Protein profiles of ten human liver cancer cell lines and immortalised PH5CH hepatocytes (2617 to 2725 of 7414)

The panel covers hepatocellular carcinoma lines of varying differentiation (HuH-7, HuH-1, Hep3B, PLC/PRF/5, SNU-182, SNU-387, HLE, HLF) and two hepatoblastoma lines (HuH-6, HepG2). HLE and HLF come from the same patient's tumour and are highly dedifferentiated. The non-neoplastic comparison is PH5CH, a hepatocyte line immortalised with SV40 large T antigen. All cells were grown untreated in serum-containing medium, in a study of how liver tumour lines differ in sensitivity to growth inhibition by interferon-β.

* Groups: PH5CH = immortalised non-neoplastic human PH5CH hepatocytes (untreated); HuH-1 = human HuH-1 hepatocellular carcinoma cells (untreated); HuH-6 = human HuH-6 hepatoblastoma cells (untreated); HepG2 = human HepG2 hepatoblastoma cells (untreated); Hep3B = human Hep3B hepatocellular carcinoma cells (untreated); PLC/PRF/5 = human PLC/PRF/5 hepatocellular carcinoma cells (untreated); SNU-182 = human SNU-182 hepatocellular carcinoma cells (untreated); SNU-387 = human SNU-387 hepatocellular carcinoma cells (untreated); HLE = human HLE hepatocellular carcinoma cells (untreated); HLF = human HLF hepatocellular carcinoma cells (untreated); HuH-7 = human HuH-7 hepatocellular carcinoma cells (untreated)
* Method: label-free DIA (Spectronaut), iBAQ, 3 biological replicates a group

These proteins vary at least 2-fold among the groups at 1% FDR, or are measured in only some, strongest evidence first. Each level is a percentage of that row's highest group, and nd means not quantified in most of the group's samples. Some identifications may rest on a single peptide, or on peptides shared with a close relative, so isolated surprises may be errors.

| Symbol | Protein name | PH5CH | HuH-1 | HuH-6 | HepG2 | Hep3B | PLC/PRF/5 | SNU-182 | SNU-387 | HLE | HLF | HuH-7 |
| --- | --- | --- | --- | --- | --- | --- | --- | --- | --- | --- | --- | --- |
| DACH1 | Dachshund homolog 1 | nd | nd | nd | nd | nd | nd | 100 | nd | nd | nd | 3 |
| TOLLIP | Toll-interacting protein | 22 | 43 | 46 | 36 | 100 | 39 | 27 | 55 | 37 | 36 | 44 |
| SEC62 | Translocation protein SEC62 | 60 | 21 | 27 | 35 | 57 | 100 | 47 | 72 | 36 | 28 | 58 |
| TSR3 | 18S rRNA aminocarboxypropyltransferase | 100 | 54 | 28 | 16 | 20 | 5 | 49 | 35 | 50 | 63 | nd |
| HIRA | Protein HIRA | 43 | 61 | 80 | 74 | 79 | 28 | 14 | 28 | 24 | 31 | 100 |
| CDH13 | Cadherin-13 | 3 | nd | nd | nd | nd | nd | nd | 100 | nd | nd | nd |
| RAP2B | Ras-related protein Rap-2b | 69 | 38 | 52 | 98 | 86 | 25 | 100 | 94 | 31 | 19 | 46 |
| PCYT1A | Choline-phosphate cytidylyltransferase A | 50 | 51 | 44 | 61 | 40 | 62 | 20 | 100 | 29 | 26 | 48 |
| TASP1 | Threonine aspartase 1 | 14 | 6 | 100 | 92 | 44 | 16 | 10 | nd | 20 | 15 | 10 |
| COMTD1 | Catechol O-methyltransferase domain-containing protein 1 | 17 | 100 | 94 | 90 | 52 | 49 | 19 | 8 | 33 | 54 | 13 |
| MTFR1L | Mitochondrial fission regulator 1-like | 23 | 26 | 80 | 86 | 21 | 5 | 100 | 52 | 47 | 50 | 33 |
| GRPEL2 | GrpE protein homolog 2, mitochondrial | 83 | 33 | 61 | 18 | 10 | 24 | 24 | 11 | 100 | 65 | 17 |
| GCKR | Glucokinase regulatory protein | nd | 39 | nd | 100 | nd | 75 | nd | nd | nd | nd | 3 |
| CEBPE | CCAAT/enhancer-binding protein epsilon | 44 | 27 | 17 | 43 | 26 | 22 | 34 | 100 | 39 | 41 | 52 |
| MKRN2 | E3 ubiquitin-protein ligase makorin-2 | 66 | 46 | 56 | 46 | 55 | 17 | 69 | 100 | 54 | 40 | 50 |
| AP3S1 | AP-3 complex subunit sigma-1 | 27 | 42 | 33 | 39 | 28 | 42 | 43 | 100 | 51 | 47 | 39 |
| CTPS1 | CTP synthase 1 | 37 | 40 | 60 | 25 | 25 | 41 | 62 | 28 | 85 | 100 | 28 |
| AGPAT5 | 1-acyl-sn-glycerol-3-phosphate acyltransferase epsilon | 22 | 82 | 27 | 100 | 22 | 32 | 6 | 48 | 53 | 50 | 36 |
| PSMG1 | Proteasome assembly chaperone 1 | 47 | 62 | 54 | 47 | 35 | 100 | 70 | 57 | 68 | 79 | 27 |
| EPS8L2 | Epidermal growth factor receptor kinase substrate 8-like protein 2 | 46 | 29 | 92 | 72 | 100 | 34 | 13 | 29 | 3 | 10 | 25 |
| DNAJB1 | DnaJ homolog subfamily B member 1 | 100 | 49 | 40 | 88 | 91 | 44 | 61 | 64 | 34 | 32 | 71 |
| HELLS | Lymphoid-specific helicase | 100 | 71 | 69 | 46 | 32 | 33 | 22 | 15 | 80 | 78 | 62 |
| WWTR1 | WW domain-containing transcription regulator protein 1 | 55 | 7 | nd | 9 | 8 | 3 | 21 | 100 | 34 | 26 | nd |
| SPECC1L | Cytospin-A | 100 | 17 | 64 | 47 | 90 | 46 | 66 | 55 | 56 | 64 | 71 |
| MAP3K2 | Mitogen-activated protein kinase kinase kinase 2 | 58 | 37 | 25 | 21 | 15 | 33 | 77 | 100 | 52 | 37 | 29 |
| ZBED1 | E3 SUMO-protein ligase ZBED1 | 7 | 16 | 100 | 98 | 23 | 90 | 18 | 26 | 16 | 41 | 70 |
| KIAA1671 | Uncharacterized protein KIAA1671 | 20 | 23 | 66 | 48 | 39 | 26 | 14 | 100 | 15 | 30 | 27 |
| STRN3 | Striatin-3 | 29 | 25 | 24 | 76 | 40 | 26 | 33 | 34 | 40 | 31 | 100 |
| DIMT1 | Dimethyladenosine transferase | 41 | 56 | 37 | 46 | 20 | 38 | 53 | 22 | 100 | 71 | 34 |
| ARAP3 | Arf-GAP with Rho-GAP domain, ANK repeat and PH domain-containing protein 3 | 51 | nd | 7 | nd | nd | nd | 27 | 100 | nd | nd | nd |
| CAMK2B | Calcium/calmodulin-dependent protein kinase type II subunit beta | 100 | 40 | 52 | 31 | 17 | 19 | 45 | 44 | 91 | 75 | 38 |
| RWDD4 | RWD domain-containing protein 4 | 55 | 46 | 32 | 36 | 36 | 26 | 24 | 22 | 100 | 97 | 34 |
| GPRC5C | G-protein coupled receptor family C group 5 member C | 19 | 34 | 50 | 43 | 53 | 100 | 41 | 78 | nd | nd | 79 |
| SIRPA | Tyrosine-protein phosphatase non-receptor type substrate 1 | 32 | 14 | 26 | 17 | nd | 16 | 14 | 100 | 82 | 37 | 11 |
| METTL3 | N(6)-adenosine-methyltransferase catalytic subunit METTL3 | 38 | 80 | 58 | 83 | 55 | 71 | 65 | 14 | 50 | 59 | 100 |
| CDH11 | Cadherin-11 | nd | nd | nd | nd | nd | nd | 100 | 7 | nd | nd | nd |
| NF1 | Neurofibromin | 73 | 44 | 34 | 11 | 70 | 59 | 81 | 100 | 52 | 66 | 37 |
| MTMR1 | Phosphatidylinositol-3-phosphate phosphatase MTMR1 | 50 | 74 | 44 | 42 | 54 | 22 | 79 | 83 | 100 | 97 | 35 |
| AKT1 | RAC-alpha serine/threonine-protein kinase | 30 | 13 | 17 | 31 | 18 | 29 | 100 | 49 | 29 | 46 | 24 |
| MTMR10 | Myotubularin-related protein 10 | 27 | 100 | 16 | 25 | 20 | 36 | 46 | 16 | 17 | 15 | 29 |
| ARPIN | Arpin | 59 | 28 | 37 | 28 | 60 | 88 | 53 | 100 | 26 | 28 | 60 |
| ACADVL | Very long-chain specific acyl-CoA dehydrogenase, mitochondrial | 34 | 100 | 21 | 29 | 44 | 45 | 13 | 61 | 14 | 34 | 14 |
| FANCI | Fanconi anemia group I protein | 76 | 75 | 100 | 18 | 67 | 57 | 26 | 51 | 66 | 50 | 82 |
| TMEM126A | Transmembrane protein 126A | 23 | 59 | 43 | 59 | 30 | 100 | 55 | 35 | 53 | 58 | 54 |
| MPZL2 | Myelin protein zero-like protein 2 | nd | 8 | 76 | 100 | 100 | 37 | nd | nd | nd | nd | 87 |
| HOOK2 | Protein Hook homolog 2 | 29 | 16 | 100 | 33 | 52 | 26 | 22 | 22 | 12 | 10 | 28 |
| LYST | Lysosomal-trafficking regulator | 3 | nd | nd | nd | nd | nd | nd | 48 | 100 | 55 | nd |
| PARD3 | Partitioning defective 3 homolog | 76 | 61 | 45 | 35 | 51 | 28 | 37 | 36 | 100 | 97 | 39 |
| UBAC2 | Ubiquitin-associated domain-containing protein 2 | 44 | 37 | 68 | 45 | 99 | 96 | 55 | 100 | 14 | 27 | 30 |
| VKORC1 | Vitamin K epoxide reductase complex subunit 1 | 33 | 17 | 14 | 38 | 28 | 48 | 100 | 42 | 56 | 28 | 8 |
| ROCK1 | Rho-associated protein kinase 1 | 45 | 50 | 38 | 25 | 29 | 48 | 38 | 100 | 91 | 80 | 71 |
| PAIP1 | Polyadenylate-binding protein-interacting protein 1 | 21 | 25 | 11 | 11 | 34 | 21 | 100 | 19 | 11 | 17 | 41 |
| NDOR1 | NADPH-dependent diflavin oxidoreductase 1 | 29 | 100 | 35 | 12 | 44 | 28 | 26 | 2 | 28 | 36 | 46 |
| ENO2 | Gamma-enolase | 34 | 54 | 58 | 40 | 22 | 44 | 30 | 100 | 58 | 59 | 31 |
| DCTD | Deoxycytidylate deaminase | 50 | 39 | 61 | 58 | 40 | 18 | 19 | 31 | 81 | 100 | 17 |
| DNPH1 | 5-hydroxymethyl-dUMP N-hydrolase | 21 | 100 | 44 | 42 | 48 | 91 | 44 | 21 | 31 | 33 | 24 |
| CASP10 | Caspase-10 | 5 | 6 | 100 | 59 | 55 | 54 | 8 | 3 | nd | 14 | 13 |
| DDX28 | Probable ATP-dependent RNA helicase DDX28 | 47 | 48 | 44 | 100 | 62 | 57 | 25 | 21 | 37 | 41 | 38 |
| CEP135 | Centrosomal protein of 135 kDa | 26 | nd | 20 | nd | 12 | 12 | 24 | 17 | 100 | 98 | 6 |
| TNS3 | Tensin-3 | 79 | 33 | 47 | 40 | 68 | 17 | 21 | 100 | 28 | 39 | 27 |
| FAT1 | Protocadherin Fat 1 | 62 | 42 | 87 | 100 | 47 | 36 | 30 | 18 | 71 | 79 | 30 |
| DNAJB5 | DnaJ homolog subfamily B member 5 | 7 | nd | nd | nd | nd | 52 | 100 | 3 | nd | 39 | 97 |
| CERS6 | Ceramide synthase 6 | 10 | 52 | 70 | 68 | 62 | 64 | 54 | nd | 37 | 43 | 100 |
| NFYB | Nuclear transcription factor Y subunit beta | 69 | 40 | 33 | 40 | 43 | 5 | 37 | 93 | 100 | 65 | 25 |
| CDK14 | Cyclin-dependent kinase 14 | 34 | 7 | nd | nd | 16 | nd | 100 | 38 | nd | nd | 12 |
| IGF2BP2 | Insulin-like growth factor 2 mRNA-binding protein 2 | 48 | 23 | 74 | 100 | 78 | 50 | 68 | 62 | 49 | 40 | 74 |
| PCSK6 | Proprotein convertase subtilisin/kexin type 6 | nd | nd | 9 | 21 | 23 | nd | 4 | nd | nd | nd | 100 |
| GPT | Alanine aminotransferase 1 | nd | 100 | nd | 32 | 42 | 7 | nd | nd | nd | nd | 16 |
| ZC2HC1A | Zinc finger C2HC domain-containing protein 1A | 57 | 24 | 8 | 35 | 14 | 35 | 41 | 55 | 100 | 62 | 41 |
| CYLD | Ubiquitin carboxyl-terminal hydrolase CYLD | 45 | 17 | 6 | 10 | 13 | 10 | 13 | 100 | 99 | 43 | 6 |
| MEGF8 | Multiple epidermal growth factor-like domains protein 8 | nd | nd | nd | 22 | 2 | nd | 100 | nd | nd | nd | nd |
| ARHGAP10 | Rho GTPase-activating protein 10 | 50 | 10 | 98 | 9 | 12 | 28 | 26 | 28 | 100 | 97 | 10 |
| POLR1G | DNA-directed RNA polymerase I subunit RPA34 | 49 | 55 | 51 | 38 | 41 | 37 | 41 | 16 | 100 | 77 | 40 |
| PSMG4 | Proteasome assembly chaperone 4 | 65 | 63 | 29 | 45 | 61 | 90 | 59 | 64 | 89 | 100 | 23 |
| ACTR5 | Actin-related protein 5 | 33 | 57 | 66 | 66 | 18 | 45 | 14 | 39 | 100 | 99 | 36 |
| ALG14 | UDP-N-acetylglucosamine transferase subunit ALG14 | 16 | 47 | 42 | 65 | 68 | 100 | 37 | 62 | 11 | 14 | 21 |
| APOOL | MICOS complex subunit MIC27 | 34 | 56 | 63 | 71 | 57 | 79 | 57 | 100 | 54 | 58 | nd |
| RBBP7 | Histone-binding protein RBBP7 | 51 | 27 | 29 | 28 | 22 | 50 | 100 | 38 | 49 | 42 | 33 |
| HDAC4 | Histone deacetylase 4 | 49 | 34 | 47 | 58 | 32 | nd | 71 | 100 | 14 | 20 | 36 |
| TANGO2 | Transport and Golgi organization protein 2 homolog | nd | nd | 13 | 10 | 8 | nd | 100 | 24 | 4 | 9 | 4 |
| IMPDH2 | Inosine-5'-monophosphate dehydrogenase 2 | 33 | 68 | 54 | 34 | 30 | 32 | 38 | 27 | 100 | 78 | 40 |
| HADHA | Trifunctional enzyme subunit alpha, mitochondrial | 25 | 54 | 39 | 100 | 21 | 76 | 54 | 47 | 43 | 31 | 34 |
| SCARB2 | Lysosome membrane protein 2 | 50 | 34 | 34 | 19 | 42 | 62 | 43 | 100 | 44 | 41 | 79 |
| SAMD11 | Sterile alpha motif domain-containing protein 11 | nd | 3 | nd | 5 | 100 | nd | 10 | nd | nd | nd | 19 |
| ALPP | Alkaline phosphatase, placental type | 78 | nd | 100 | nd | 6 | nd | 20 | nd | 4 | 2 | nd |
| GLRX3 | Glutaredoxin-3 | 46 | 100 | 87 | 39 | 29 | 69 | 50 | 50 | 60 | 62 | 38 |
| MAGT1 | Dolichyl-diphosphooligosaccharide--protein glycosyltransferase subunit MAGT1 | 30 | 31 | 40 | 47 | 39 | 56 | 50 | 100 | 26 | 24 | 29 |
| VCP | Transitional endoplasmic reticulum ATPase | 28 | 43 | 47 | 38 | 42 | 100 | 38 | 58 | 21 | 29 | 65 |
| CASP9 | Caspase-9 | 8 | 18 | 41 | 7 | 15 | 100 | 15 | 4 | 18 | 25 | 31 |
| PAAT | ATPase PAAT | 87 | 54 | 13 | 64 | 63 | 40 | 85 | 63 | 78 | 100 | 52 |
| CHPF2 | Chondroitin sulfate glucuronyltransferase | 46 | nd | 9 | 32 | 20 | 35 | 68 | 100 | 16 | 34 | 35 |
| UBXN8 | UBX domain-containing protein 8 | 27 | 41 | 29 | 64 | 41 | 100 | nd | 9 | 56 | 53 | 74 |
| PFKFB2 | 6-phosphofructo-2-kinase/fructose-2,6-bisphosphatase 2 | 54 | 49 | 38 | 43 | 100 | 91 | 77 | 33 | 32 | 41 | 15 |
| CDCA7L | Cell division cycle-associated 7-like protein | 77 | nd | nd | nd | 62 | nd | 6 | 11 | 74 | 100 | 10 |
| TFDP1 | Transcription factor Dp-1 | 76 | 5 | 100 | 71 | 79 | 71 | 50 | 81 | 22 | 56 | 15 |
| IFT22 | Intraflagellar transport protein 22 homolog | 49 | 8 | 33 | 7 | 16 | 14 | 86 | 68 | 100 | 54 | 33 |
| ACADM | Medium-chain specific acyl-CoA dehydrogenase, mitochondrial | 24 | 43 | 83 | 76 | 31 | 100 | 24 | 51 | 26 | 39 | 25 |
| SIK3 | Serine/threonine-protein kinase SIK3 | 25 | 43 | 65 | 30 | 28 | 15 | 48 | 43 | 100 | 84 | 30 |
| MTRF1 | Peptide chain release factor 1, mitochondrial | 14 | 30 | 28 | 100 | 25 | 98 | 12 | 12 | 14 | 9 | 21 |
| TRPV4 | Transient receptor potential cation channel subfamily V member 4 | nd | nd | 64 | 11 | 100 | nd | nd | nd | nd | nd | 55 |
| RALGAPA2 | Ral GTPase-activating protein subunit alpha-2 | 8 | 15 | 41 | 51 | 100 | 26 | 38 | 10 | 25 | 16 | 42 |
| TAB2 | TGF-beta-activated kinase 1 and MAP3K7-binding protein 2 | 78 | 20 | 23 | 34 | 30 | 21 | 97 | 100 | 55 | 75 | 35 |
| DLST | Dihydrolipoyllysine-residue succinyltransferase component of 2-oxoglutarate dehydrogenase complex, mitochondrial | 55 | 59 | 56 | 88 | 53 | 25 | 57 | 100 | 40 | 43 | 35 |
| FNDC3B | Fibronectin type III domain-containing protein 3B | 50 | 19 | 57 | 65 | 71 | 100 | 51 | 82 | 39 | 35 | 85 |
| CAPZB | F-actin-capping protein subunit beta | 47 | 30 | 47 | 41 | 49 | 62 | 45 | 100 | 59 | 60 | 47 |
| PINX1 | PIN2/TERF1-interacting telomerase inhibitor 1 | 56 | 54 | 64 | 45 | 22 | 19 | 5 | 16 | 100 | 66 | 18 |
| RDH11 | Retinol dehydrogenase 11 | 43 | 52 | 25 | 38 | 49 | 100 | 50 | 30 | 42 | 44 | 55 |
| EEFSEC | Selenocysteine-specific elongation factor | 50 | 44 | 58 | 100 | 68 | 36 | 59 | 62 | 21 | 20 | 81 |
| CSF1 | Macrophage colony-stimulating factor 1 | 3 | 2 | 4 | nd | nd | nd | nd | 100 | nd | nd | nd |